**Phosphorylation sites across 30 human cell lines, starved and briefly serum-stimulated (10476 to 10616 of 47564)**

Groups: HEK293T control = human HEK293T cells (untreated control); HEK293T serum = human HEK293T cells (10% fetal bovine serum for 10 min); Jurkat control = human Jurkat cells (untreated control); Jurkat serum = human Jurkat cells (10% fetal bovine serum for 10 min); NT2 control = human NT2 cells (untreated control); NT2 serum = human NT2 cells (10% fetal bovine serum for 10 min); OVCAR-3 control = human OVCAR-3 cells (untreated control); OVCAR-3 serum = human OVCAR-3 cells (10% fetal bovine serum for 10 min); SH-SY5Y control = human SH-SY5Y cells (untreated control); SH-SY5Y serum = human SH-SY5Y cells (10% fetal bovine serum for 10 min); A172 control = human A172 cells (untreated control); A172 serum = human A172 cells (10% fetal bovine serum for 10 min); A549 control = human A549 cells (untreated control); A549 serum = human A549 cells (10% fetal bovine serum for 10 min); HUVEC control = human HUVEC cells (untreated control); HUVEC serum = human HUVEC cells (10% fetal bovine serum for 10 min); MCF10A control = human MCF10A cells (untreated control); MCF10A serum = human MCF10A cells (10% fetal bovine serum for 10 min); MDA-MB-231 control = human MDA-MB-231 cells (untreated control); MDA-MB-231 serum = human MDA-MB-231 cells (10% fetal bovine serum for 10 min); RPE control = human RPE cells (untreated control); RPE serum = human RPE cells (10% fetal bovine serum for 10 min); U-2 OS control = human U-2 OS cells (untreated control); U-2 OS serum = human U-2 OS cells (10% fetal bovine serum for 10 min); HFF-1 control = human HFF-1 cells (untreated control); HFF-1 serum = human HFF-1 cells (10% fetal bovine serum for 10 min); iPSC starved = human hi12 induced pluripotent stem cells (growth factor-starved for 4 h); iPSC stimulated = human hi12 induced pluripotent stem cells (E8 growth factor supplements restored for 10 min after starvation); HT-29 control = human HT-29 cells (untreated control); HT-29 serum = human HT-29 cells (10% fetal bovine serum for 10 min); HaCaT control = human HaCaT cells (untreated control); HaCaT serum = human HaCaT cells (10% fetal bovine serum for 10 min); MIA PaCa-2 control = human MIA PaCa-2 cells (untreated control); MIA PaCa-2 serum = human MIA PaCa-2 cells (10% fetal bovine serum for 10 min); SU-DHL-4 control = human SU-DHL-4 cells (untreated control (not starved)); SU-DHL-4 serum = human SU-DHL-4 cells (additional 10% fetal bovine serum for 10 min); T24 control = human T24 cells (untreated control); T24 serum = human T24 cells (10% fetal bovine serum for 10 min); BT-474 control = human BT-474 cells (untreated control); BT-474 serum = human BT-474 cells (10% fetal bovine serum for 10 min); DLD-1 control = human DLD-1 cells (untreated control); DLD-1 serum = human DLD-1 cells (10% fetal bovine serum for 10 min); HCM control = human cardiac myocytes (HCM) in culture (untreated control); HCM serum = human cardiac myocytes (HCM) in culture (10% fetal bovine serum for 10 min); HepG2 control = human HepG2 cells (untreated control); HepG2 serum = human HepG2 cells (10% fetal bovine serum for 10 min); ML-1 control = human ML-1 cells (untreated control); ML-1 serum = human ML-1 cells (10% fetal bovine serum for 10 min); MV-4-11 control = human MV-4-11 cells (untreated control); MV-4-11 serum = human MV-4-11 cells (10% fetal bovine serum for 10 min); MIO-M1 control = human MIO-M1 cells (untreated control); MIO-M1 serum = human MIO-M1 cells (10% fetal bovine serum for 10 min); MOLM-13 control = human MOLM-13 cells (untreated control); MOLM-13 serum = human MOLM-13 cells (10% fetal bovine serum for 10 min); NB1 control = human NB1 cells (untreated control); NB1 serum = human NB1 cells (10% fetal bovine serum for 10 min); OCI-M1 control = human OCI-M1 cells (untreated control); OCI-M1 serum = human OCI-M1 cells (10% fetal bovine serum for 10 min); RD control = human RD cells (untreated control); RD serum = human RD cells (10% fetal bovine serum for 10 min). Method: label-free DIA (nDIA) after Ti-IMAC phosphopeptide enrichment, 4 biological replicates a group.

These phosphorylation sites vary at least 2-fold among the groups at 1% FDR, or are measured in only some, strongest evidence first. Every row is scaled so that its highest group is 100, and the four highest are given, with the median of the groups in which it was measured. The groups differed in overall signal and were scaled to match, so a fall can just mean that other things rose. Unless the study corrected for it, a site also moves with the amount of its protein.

PEAR1 S976 (Platelet endothelial aggregation receptor 1) [Q5VY43]: HUVEC serum (100), HUVEC control (74), HCM serum (29), HCM control (10), median of 16 (2); TLE4 S208 (Transducin-like enhancer protein 4) [Q04727]: A172 serum (100), A172 control (97), HFF-1 control (36), SH-SY5Y control (29), median of 54 (12); TGIF2 S153 (Homeobox protein TGIF2) [Q9GZN2]: HepG2 serum (100), HepG2 control (82), iPSC stimulated (48), Jurkat control (46), median of 60 (14); BRAF S446 (Serine/threonine-protein kinase B-raf) [P15056]: Jurkat serum (100), DLD-1 serum (96), MOLM-13 serum (75), MOLM-13 control (75), median of 58 (39); AKNA S1102 (Microtubule organization protein AKNA) [Q7Z591]: SU-DHL-4 control (100), SU-DHL-4 serum (84), Jurkat control (56), Jurkat serum (48), median of 30 (2); TAB2 Y497 (TGF-beta-activated kinase 1 and MAP3K7-binding protein 2) [Q9NYJ8]: RPE serum (100), iPSC stimulated (58), MDA-MB-231 serum (48), HUVEC serum (40), median of 36 (15); RBL1 S762 (Retinoblastoma-like protein 1) [P28749]: T24 control (100), MDA-MB-231 control (91), MIO-M1 control (70), MOLM-13 control (69), median of 54 (26); HMCES S309 (Abasic site processing protein HMCES) [Q96FZ2]: SU-DHL-4 control (100), HaCaT serum (77), SU-DHL-4 serum (56), BT-474 serum (47), median of 48 (13); SPIRE1 Y737 (Protein spire homolog 1) [Q08AE8]: HCM control (100), HFF-1 control (65), MDA-MB-231 control (57), HUVEC serum (55), median of 36 (13); DLG5 S1666 (Disks large homolog 5) [Q8TDM6]: RPE serum (100), RPE control (96), MCF10A control (82), MCF10A serum (67), median of 52 (14); TPRG1L S7 (Tumor protein p63-regulated gene 1-like protein) [Q5T0D9]: HCM control (100), HCM serum (98), RPE serum (87), HFF-1 serum (67), median of 20 (30); GTSE1 S599 (G2 and S phase-expressed protein 1) [Q9NYZ3]: Jurkat serum (100), Jurkat control (96), SU-DHL-4 serum (40), iPSC starved (40), median of 54 (18).
PJA1 S70 (E3 ubiquitin-protein ligase Praja-1) [Q8NG27]: HFF-1 control (100), MIO-M1 control (88), MIO-M1 serum (82), HUVEC control (64), median of 54 (27); PPFIA1 S741 (Liprin-alpha-1) [Q13136]: HT-29 control (100), HT-29 serum (99), HaCaT serum (81), HaCaT control (69), median of 60 (11); SCEL T112 (Sciellin) [O95171]: HaCaT serum (100), HaCaT control (70), MCF10A control (61), MCF10A serum (54), median of 14 (4); MAST3 S85 (Microtubule-associated serine/threonine-protein kinase 3) [O60307]: HCM control (100), HCM serum (97), MV-4-11 serum (97), MOLM-13 serum (94), median of 48 (20); SIPA1 S817 (Signal-induced proliferation-associated protein 1) [Q96FS4]: MV-4-11 serum (100), MV-4-11 control (94), U-2 OS serum (85), U-2 OS control (83), median of 58 (13); PJA1 S265 (E3 ubiquitin-protein ligase Praja-1) [Q8NG27]: MIO-M1 serum (100), ML-1 serum (90), ML-1 control (77), MIO-M1 control (62), median of 56 (14); CASP8AP2 S875 (CASP8-associated protein 2) [Q9UKL3]: Jurkat control (100), Jurkat serum (87), SH-SY5Y control (77), SH-SY5Y serum (71), median of 60 (16); PARP10 S37 (Protein mono-ADP-ribosyltransferase PARP10) [Q53GL7]: MOLM-13 control (100), MOLM-13 serum (88), MIO-M1 serum (81), ML-1 serum (64), median of 20 (17); PLS3 S293 (Plastin-3) [P13797]: ML-1 control (100), HUVEC control (64), HUVEC serum (54), HFF-1 control (47), median of 44 (7); ARHGAP25 S362 (Rho GTPase-activating protein 25) [P42331]: MV-4-11 serum (100), MV-4-11 control (94), Jurkat control (90), Jurkat serum (82), median of 20 (8); OSBPL3 S437 (Oxysterol-binding protein-related protein 3) [Q9H4L5]: HFF-1 control (100), HFF-1 serum (76), HCM control (51), HT-29 serum (50), median of 58 (19); SOX5 S109 (Transcription factor SOX-5) [P35711]: OVCAR-3 control (100), OVCAR-3 serum (94), HepG2 serum (52), HepG2 control (49), median of 24 (11).
UNG S64 (Uracil-DNA glycosylase) [P13051]: NT2 serum (100), HEK293T serum (73), NT2 control (61), A549 serum (61), median of 46 (20); KDM4A S523 (Lysine-specific demethylase 4A) [O75164]: NT2 serum (100), OCI-M1 control (83), Jurkat serum (82), NT2 control (82), median of 50 (34); CEP131 S120 (Centrosomal protein of 131 kDa) [Q9UPN4]: NB1 control (100), T24 control (68), NB1 serum (68), ML-1 control (57), median of 48 (9); FOXO3 S12 (Forkhead box protein O3) [O43524]: U-2 OS serum (100), OCI-M1 control (74), OCI-M1 serum (72), NB1 control (69), median of 52 (20); PNISR S465 (Arginine/serine-rich protein PNISR) [Q8TF01]: SU-DHL-4 control (100), SU-DHL-4 serum (81), iPSC starved (81), MIA PaCa-2 serum (75), median of 32 (16); FASN S2123 (Fatty acid synthase) [P49327]: SU-DHL-4 serum (100), MCF10A serum (84), MCF10A control (78), SU-DHL-4 control (76), median of 60 (8); SMPD4 S285 (Sphingomyelin phosphodiesterase 4) [Q9NXE4]: HepG2 serum (100), HepG2 control (77), HCM serum (42), NT2 serum (31), median of 60 (7); PROB1 S922 (Proline-rich basic protein 1) [E7EW31]: RD serum (100), RD control (69), HUVEC serum (8), MV-4-11 serum (6), median of 8 (5); RICTOR S1219 (Rapamycin-insensitive companion of mTOR) [Q6R327]: HT-29 control (100), HepG2 serum (61), MCF10A serum (57), HCM serum (55), median of 40 (17); TOM1 S160 (Target of Myb1 membrane trafficking protein) [O60784]: HFF-1 serum (100), U-2 OS serum (79), RPE serum (60), ML-1 serum (41), median of 60 (9); ITGB4 S1454 (Integrin beta-4) [P16144]: MCF10A serum (100), DLD-1 serum (97), DLD-1 control (88), HaCaT control (87), median of 30 (17); DIP2C T264 (Disco-interacting protein 2 homolog C) [Q9Y2E4]: HFF-1 control (100), HFF-1 serum (87), MIO-M1 control (82), MIO-M1 serum (75), median of 46 (14).
RUSC1 S432 (AP-4 complex accessory subunit RUSC1) [Q9BVN2]: NB1 control (100), NB1 serum (63), HFF-1 control (62), SH-SY5Y control (46), median of 14 (8); MTMR3 S8 (Phosphatidylinositol-3,5-bisphosphate 3-phosphatase MTMR3) [Q13615]: ML-1 control (100), ML-1 serum (99), OCI-M1 control (84), OCI-M1 serum (71), median of 46 (18); ZBTB37 T156 (Zinc finger and BTB domain-containing protein 37) [Q5TC79]: NB1 control (100), NB1 serum (59), BT-474 serum (29), BT-474 control (29), median of 28 (5); TJP2 T1027 (Tight junction protein 2) [Q9UDY2]: T24 control (100), HaCaT control (86), HT-29 control (80), HT-29 serum (77), median of 58 (15); TLK2 S134 (Serine/threonine-protein kinase tousled-like 2) [Q86UE8]: SU-DHL-4 control (100), SU-DHL-4 serum (86), SH-SY5Y serum (73), A549 serum (56), median of 50 (11); CLVS2 S302 (Clavesin-2) [Q5SYC1]: NB1 serum (100), NB1 control (74), SH-SY5Y serum (11), SH-SY5Y control (10), median of 12 (4); PDS5B T1121 (Sister chromatid cohesion protein PDS5 homolog B) [Q9NTI5]: HT-29 control (100), T24 control (91), BT-474 control (90), BT-474 serum (79), median of 56 (14); KLC4 S566 (Kinesin light chain 4) [Q9NSK0]: RPE serum (100), MCF10A control (92), MCF10A serum (65), MIO-M1 serum (59), median of 40 (7); PRICKLE1 S353 (Prickle-like protein 1) [Q96MT3]: NT2 serum (100), NT2 control (100), iPSC stimulated (64), iPSC starved (56), median of 46 (7); ITPKB S174 and/or S176 (Inositol-trisphosphate 3-kinase B) [P27987]: SU-DHL-4 control (100), SU-DHL-4 serum (95), NT2 control (54), NB1 control (37), median of 46 (12); CEP164 S588 (Centrosomal protein of 164 kDa) [Q9UPV0]: NB1 serum (100), SH-SY5Y control (93), SH-SY5Y serum (84), SU-DHL-4 serum (80), median of 32 (23); PRKD2 S876 (Serine/threonine-protein kinase D2) [Q9BZL6]: U-2 OS serum (100), RPE serum (84), HUVEC serum (76), ML-1 serum (76), median of 60 (21).
CHMP2B S199 (Charged multivesicular body protein 2b) [Q9UQN3]: MIA PaCa-2 serum (100), T24 serum (100), MIA PaCa-2 control (96), HaCaT serum (72), median of 26 (10); RAB8B T164 (Ras-related protein Rab-8B) [Q92930]: HCM control (100), HCM serum (83), MIO-M1 control (16), HFF-1 serum (16), median of 42 (4); DGKZ S781 (Diacylglycerol kinase zeta) [Q13574]: MOLM-13 serum (100), MOLM-13 control (95), MV-4-11 control (70), MV-4-11 serum (61), median of 54 (10); AHNAK2 T423 (Protein AHNAK2) [Q8IVF2]: HCM control (100), HCM serum (52), HFF-1 control (23), A172 control (12), median of 20 (3); SAMD4B S238 (Protein Smaug homolog 2) [Q5PRF9]: OVCAR-3 control (100), OVCAR-3 serum (78), HFF-1 serum (66), RPE serum (59), median of 56 (14); SUPT20H S492 (Transcription factor SPT20 homolog) [Q8NEM7]: Jurkat control (100), Jurkat serum (98), OVCAR-3 serum (76), ML-1 serum (70), median of 44 (9); CUX1 S425 (Homeobox protein cut-like 1) [P39880]: SH-SY5Y serum (100), SH-SY5Y control (84), NB1 control (25), NB1 serum (18), median of 38 (3); FXR1 S587 (RNA-binding protein FXR1) [P51114]: A172 control (100), NT2 control (97), A172 serum (89), NB1 serum (79), median of 58 (21); TRPS1 S892 (Zinc finger transcription factor Trps1) [Q9UHF7]: OVCAR-3 serum (100), OVCAR-3 control (78), MIO-M1 serum (63), BT-474 control (59), median of 24 (16); SRCAP S2840 (Helicase SRCAP) [Q6ZRS2]: HEK293T control (100), HEK293T serum (91), DLD-1 control (68), OCI-M1 serum (65), median of 60 (20); ACLY T447 (ATP-citrate synthase) [P53396]: A549 control (100), A549 serum (98), MCF10A control (53), MCF10A serum (46), median of 60 (10); FAM118A S311 (Protein FAM118A) [Q9NWS6]: Jurkat control (100), Jurkat serum (95), SU-DHL-4 control (78), HT-29 control (75), median of 20 (60).
TSC2 T927 (Tuberin) [P49815]: HEK293T serum (100), OCI-M1 serum (69), SU-DHL-4 control (68), HEK293T control (63), median of 50 (19); BAIAP2L2 S461 (BAR/IMD domain-containing adapter protein 2-like 2) [Q6UXY1]: MCF10A control (100), A549 control (37), ML-1 control (33), MCF10A serum (31), median of 18 (10); MKI67 S1098 and/or S2072 (Proliferation marker protein Ki-67) [P46013]: SU-DHL-4 serum (100), MIA PaCa-2 serum (95), MIA PaCa-2 control (89), iPSC starved (85), median of 54 (10); WASHC2A S288 (WASH complex subunit 2A) [Q641Q2]: T24 serum (100), MCF10A serum (79), DLD-1 serum (64), HCM serum (57), median of 60 (16); WDR33 S1219 (pre-mRNA 3' end processing protein WDR33) [Q9C0J8]: MV-4-11 serum (100), MV-4-11 control (96), T24 serum (70), U-2 OS serum (69), median of 60 (8); ECT2 S391 (Protein ECT2) [Q9H8V3]: BT-474 control (100), HT-29 control (68), MIO-M1 serum (52), HT-29 serum (44), median of 30 (8); CSPP1 S966 (Centrosome and spindle pole-associated protein 1) [Q1MSJ5]: MOLM-13 serum (100), Jurkat serum (96), MOLM-13 control (91), OCI-M1 serum (91), median of 60 (13); DCX S339 (Neuronal migration protein doublecortin) [O43602]: SH-SY5Y control (100), SH-SY5Y serum (89), NB1 control (9), NB1 serum (9), median of 10 (3); GBF1 S1790 (Golgi-specific brefeldin A-resistance guanine nucleotide exchange factor 1) [Q92538]: RPE serum (100), RPE control (78), HUVEC serum (77), HFF-1 serum (69), median of 60 (37); SOX13 S335 (Transcription factor SOX-13) [Q9UN79]: BT-474 control (100), iPSC starved (91), BT-474 serum (82), iPSC stimulated (72), median of 28 (20); JPT1 S31 (Jupiter microtubule associated homolog 1) [Q9UK76]: HCM control (100), BT-474 control (68), HCM serum (60), HEK293T control (59), median of 58 (18); RAD18 S403 (E3 ubiquitin-protein ligase RAD18) [Q9NS91]: NT2 serum (100), SH-SY5Y serum (86), SH-SY5Y control (80), NT2 control (69), median of 34 (35).
EMG1 S14 (Ribosomal RNA small subunit methyltransferase NEP1) [Q92979]: OCI-M1 control (100), OCI-M1 serum (67), Jurkat serum (65), Jurkat control (59), median of 38 (11); ARHGEF26 S422 (Rho guanine nucleotide exchange factor 26) [Q96DR7]: HEK293T serum (100), MDA-MB-231 serum (97), ML-1 control (91), NT2 serum (91), median of 50 (14); MACO1 S305 (Macoilin) [Q8N5G2]: BT-474 control (100), BT-474 serum (79), HT-29 control (67), MCF10A control (46), median of 58 (17); ADD2 S512 (Beta-adducin) [P35612]: A172 serum (100), A172 control (81), iPSC starved (50), iPSC stimulated (46), median of 24 (15); RAB8A S181 (Ras-related protein Rab-8A) [P61006]: Jurkat serum (100), Jurkat control (95), MOLM-13 control (93), MOLM-13 serum (89), median of 60 (11); RAB2A S108 (Ras-related protein Rab-2A) [P61019]: MIO-M1 control (100), MIO-M1 serum (73), HCM control (61), HCM serum (54), median of 32 (12); GLIS3 S187 (Zinc finger protein GLIS3) [Q8NEA6]: HCM serum (100), OVCAR-3 serum (83), A549 serum (72), OVCAR-3 control (53), median of 22 (25); RAB13 S178 (Ras-related protein Rab-13) [P51153]: NT2 control (100), T24 serum (81), T24 control (70), HCM serum (60), median of 50 (15); SLX9 S209 (Ribosome biogenesis protein SLX9 homolog) [Q9NSI2]: OCI-M1 control (100), OCI-M1 serum (100), HepG2 control (56), OVCAR-3 control (46), median of 48 (12); SHROOM2 S1337 (Protein Shroom2) [Q13796]: OCI-M1 serum (100), HEK293T serum (92), HEK293T control (91), OCI-M1 control (88), median of 36 (13); HDAC7 S283 (Histone deacetylase 7) [Q8WUI4]: OVCAR-3 serum (100), OVCAR-3 control (90), SU-DHL-4 control (78), SU-DHL-4 serum (54), median of 54 (6); UNC5B S479 (Netrin receptor UNC5B) [Q8IZJ1]: NB1 serum (100), NB1 control (87), SH-SY5Y control (24), SH-SY5Y serum (13), median of 12 (5).
ELF1 S376 (ETS-related transcription factor Elf-1) [P32519]: SU-DHL-4 control (100), SU-DHL-4 serum (94), MV-4-11 serum (83), MV-4-11 control (74), median of 26 (23); RBBP6 T984 (E3 ubiquitin-protein ligase RBBP6) [Q7Z6E9]: DLD-1 serum (100), NT2 serum (88), MOLM-13 serum (78), MCF10A serum (75), median of 60 (42); TJP2 Y1118 (Tight junction protein 2) [Q9UDY2]: HUVEC serum (100), HUVEC control (77), HepG2 serum (49), T24 control (42), median of 38 (15); ARID4B S1153 (AT-rich interactive domain-containing protein 4B) [Q4LE39]: NT2 serum (100), NT2 control (94), SH-SY5Y control (89), MCF10A serum (83), median of 44 (41); RPL12 S38 (Large ribosomal subunit protein uL11) [P30050]: MOLM-13 serum (100), BT-474 control (94), BT-474 serum (93), MOLM-13 control (89), median of 60 (32); ATAD2 S1139 (ATPase family AAA domain-containing protein 2) [Q6PL18]: MOLM-13 control (100), MOLM-13 serum (92), Jurkat control (73), SU-DHL-4 control (71), median of 56 (25); UBQLN4 T84 (Ubiquilin-4) [Q9NRR5]: NB1 control (100), NB1 serum (47), OVCAR-3 control (32), SH-SY5Y control (19), median of 18 (8); POLA2 T130 (DNA polymerase alpha subunit B) [Q14181]: HEK293T control (100), NT2 control (89), HEK293T serum (64), NT2 serum (54), median of 50 (14); E2F7 S410 (Transcription factor E2F7) [Q96AV8]: T24 control (100), T24 serum (75), NT2 control (57), HEK293T control (56), median of 50 (12); GON4L S1896 (GON-4-like protein) [Q3T8J9]: HaCaT control (100), NT2 control (87), HaCaT serum (79), NB1 control (68), median of 52 (24); SKA3 S155 (Spindle and kinetochore-associated protein 3) [Q8IX90]: MDA-MB-231 serum (100), MDA-MB-231 control (96), iPSC stimulated (93), iPSC starved (89), median of 60 (40); MKNK2 S437 (MAP kinase-interacting serine/threonine-protein kinase 2) [Q9HBH9]: MV-4-11 control (100), MV-4-11 serum (79), MCF10A control (69), RD control (48), median of 54 (9).
GRB10 S476 (Growth factor receptor-bound protein 10) [Q13322]: HUVEC serum (100), HUVEC control (88), MIO-M1 control (69), RD serum (66), median of 54 (19); SLC29A1 S254 (Equilibrative nucleoside transporter 1) [Q99808]: Jurkat serum (100), MIA PaCa-2 control (99), MIA PaCa-2 serum (90), A549 serum (84), median of 46 (17); GPATCH2 T157 (G patch domain-containing protein 2) [Q9NW75]: A172 control (100), MCF10A serum (89), NB1 control (81), MCF10A control (76), median of 46 (19); TNKS1BP1 S1602 (182 kDa tankyrase-1-binding protein) [Q9C0C2]: HaCaT control (100), BT-474 control (27), HFF-1 control (24), HaCaT serum (16), median of 42 (6); MDC1 T1198 (Mediator of DNA damage checkpoint protein 1) [Q14676]: HepG2 serum (100), HepG2 control (98), OCI-M1 serum (92), OCI-M1 control (88), median of 34 (44); MET S966 (Hepatocyte growth factor receptor) [P08581]: RPE serum (100), RPE control (78), MIO-M1 serum (67), HT-29 serum (46), median of 26 (28); ASAP1 S1128 (Arf-GAP with SH3 domain, ANK repeat and PH domain-containing protein 1) [Q9ULH1]: RPE control (100), HFF-1 serum (91), HFF-1 control (91), MDA-MB-231 control (89), median of 60 (17); CNTLN S1085 (Centlein) [Q9NXG0]: A172 serum (100), SH-SY5Y control (99), SH-SY5Y serum (95), OVCAR-3 control (94), median of 24 (29); ZSCAN29 S561 (Zinc finger and SCAN domain-containing protein 29) [Q8IWY8]: iPSC stimulated (100), SH-SY5Y control (86), iPSC starved (85), SH-SY5Y serum (69), median of 58 (20); HSPD1 S488 (60 kDa heat shock protein, mitochondrial) [P10809]: HepG2 serum (100), HepG2 control (91), A549 control (40), Jurkat control (34), median of 60 (11); NAMPT S472 (Nicotinamide phosphoribosyltransferase) [P43490]: MIA PaCa-2 serum (100), MIA PaCa-2 control (91), MCF10A control (78), NT2 control (74), median of 46 (17); BCR S459 (Breakpoint cluster region protein) [P11274]: HUVEC control (100), HUVEC serum (84), Jurkat control (66), Jurkat serum (65), median of 60 (18).
BLTP1 S628 (Bridge-like lipid transfer protein family member 1) [Q2LD37]: ML-1 serum (100), ML-1 control (98), U-2 OS serum (54), U-2 OS control (48), median of 60 (13); SNX1 S188 (Sorting nexin-1) [Q13596]: MCF10A control (100), MCF10A serum (92), ML-1 serum (66), ML-1 control (63), median of 60 (9); ZNF318 S698 (Zinc finger protein 318) [Q5VUA4]: SU-DHL-4 control (100), SU-DHL-4 serum (88), MCF10A serum (43), HepG2 serum (39), median of 50 (14); AHNAK S4812 (Neuroblast differentiation-associated protein AHNAK) [Q09666]: MDA-MB-231 serum (100), MDA-MB-231 control (95), HaCaT control (91), HaCaT serum (88), median of 36 (16); SEMA6B S794 (Semaphorin-6B) [Q9H3T3]: HUVEC serum (100), HUVEC control (97), NT2 control (87), NT2 serum (84), median of 30 (18); ARHGAP21 S1669 (Rho GTPase-activating protein 21) [Q5T5U3]: HFF-1 serum (100), HFF-1 control (93), RPE serum (75), MDA-MB-231 serum (72), median of 58 (28); MIS18BP1 S365 (Mis18-binding protein 1) [Q6P0N0]: SU-DHL-4 control (100), MOLM-13 control (100), MOLM-13 serum (84), SU-DHL-4 serum (74), median of 52 (13); POM121C S358 (Nuclear envelope pore membrane protein POM 121C) [A8CG34]: Jurkat control (100), Jurkat serum (39), MIA PaCa-2 control (20), HepG2 control (19), median of 58 (4); DMXL1 S918 (DmX-like protein 1) [Q9Y485]: RPE serum (100), iPSC stimulated (99), SU-DHL-4 serum (97), A172 serum (85), median of 12 (60); PPP1R12A S473 (Protein phosphatase 1 regulatory subunit 12A) [O14974]: OVCAR-3 control (100), OVCAR-3 serum (91), NT2 control (69), A172 control (29), median of 28 (9); RB1 T252 (Retinoblastoma-associated protein) [P06400]: SH-SY5Y control (100), SH-SY5Y serum (83), Jurkat control (76), Jurkat serum (75), median of 56 (20); CLOCK S427 (Circadian locomoter output cycles protein kaput) [O15516]: MCF10A control (100), HaCaT control (66), A172 control (61), MCF10A serum (45), median of 50 (15).
EPHB2 S586 (Ephrin type-B receptor 2) [P29323]: RPE serum (100), MIO-M1 serum (99), A549 control (84), HUVEC serum (67), median of 22 (27); ZC3HC1 S359 (Zinc finger C3HC-type protein 1) [Q86WB0]: A549 control (100), HEK293T serum (97), HEK293T control (88), NT2 serum (69), median of 54 (22); TRAFD1 S480 (TRAF-type zinc finger domain-containing protein 1) [O14545]: OCI-M1 control (100), MV-4-11 serum (87), HaCaT control (83), OVCAR-3 serum (75), median of 46 (16); NAPRT S513 (Nicotinate phosphoribosyltransferase) [Q6XQN6]: HT-29 serum (100), HT-29 control (98), MV-4-11 serum (77), MV-4-11 control (65), median of 36 (9); HSH2D S298 (Hematopoietic SH2 domain-containing protein) [Q96JZ2]: MOLM-13 control (100), MOLM-13 serum (82), SU-DHL-4 control (45), SU-DHL-4 serum (42), median of 10 (15); INKA2 S257 (PAK4-inhibitor INKA2) [Q9NTI7]: HCM serum (100), HCM control (73), iPSC stimulated (7), HepG2 serum (5), median of 16 (2); XPO6 S224 (Exportin-6) [Q96QU8]: HEK293T control (100), iPSC starved (89), HEK293T serum (84), iPSC stimulated (68), median of 30 (17); JUN S58 (Transcription factor Jun) [P05412]: RPE serum (100), HCM control (94), MIO-M1 serum (77), HEK293T control (56), median of 30 (11); RASAL3 S164 (RAS protein activator like-3) [Q86YV0]: SU-DHL-4 serum (100), SU-DHL-4 control (83), MV-4-11 serum (64), MV-4-11 control (52), median of 12 (41); CCDC61 S447 (Centrosomal protein CCDC61) [Q9Y6R9]: MV-4-11 serum (100), MV-4-11 control (95), MOLM-13 serum (86), MOLM-13 control (85), median of 58 (22); SORBS1 S326 (Sorbin and SH3 domain-containing protein 1) [Q9BX66]: HepG2 serum (100), U-2 OS serum (48), T24 serum (36), DLD-1 serum (34), median of 20 (4); PRP4K S569 (Serine/threonine-protein kinase PRP4 homolog) [Q13523]: HepG2 serum (100), HepG2 control (76), MOLM-13 serum (38), Jurkat serum (35), median of 26 (10).
CCDC14 S798 (Coiled-coil domain-containing protein 14) [Q49A88]: MIO-M1 control (100), OVCAR-3 control (97), iPSC stimulated (80), T24 control (78), median of 60 (32); CAP2 S312 (Adenylyl cyclase-associated protein 2) [P40123]: MIA PaCa-2 serum (100), MIA PaCa-2 control (84), MIO-M1 control (68), T24 control (66), median of 34 (22); ORC6 T195 (Origin recognition complex subunit 6) [Q9Y5N6]: NT2 control (100), NT2 serum (82), SU-DHL-4 control (73), iPSC stimulated (64), median of 58 (25); PARD3 S695 (Partitioning defective 3 homolog) [Q8TEW0]: A549 control (100), A549 serum (85), A172 control (78), SH-SY5Y serum (78), median of 54 (25); CHAF1A T865 (Chromatin assembly factor 1 subunit A) [Q13111]: iPSC starved (100), iPSC stimulated (97), NT2 control (59), HEK293T control (42), median of 50 (22); CCDC9B S201 (Coiled-coil domain-containing protein 9B) [Q6ZUT6]: RPE control (100), RPE serum (95), MIO-M1 serum (63), MIO-M1 control (58), median of 46 (22); CSNK2B T37 (Casein kinase II subunit beta) [P67870]: MDA-MB-231 control (100), RD serum (83), MIA PaCa-2 serum (77), MDA-MB-231 serum (71), median of 36 (31); MPP7 S313 (MAGUK p55 subfamily member 7) [Q5T2T1]: HepG2 serum (100), HepG2 control (90), ML-1 control (46), ML-1 serum (18), median of 22 (4); TMSB4X S2 (Thymosin beta-4) [P62328]: HUVEC control (100), Jurkat control (75), HUVEC serum (70), SU-DHL-4 serum (66), median of 58 (25).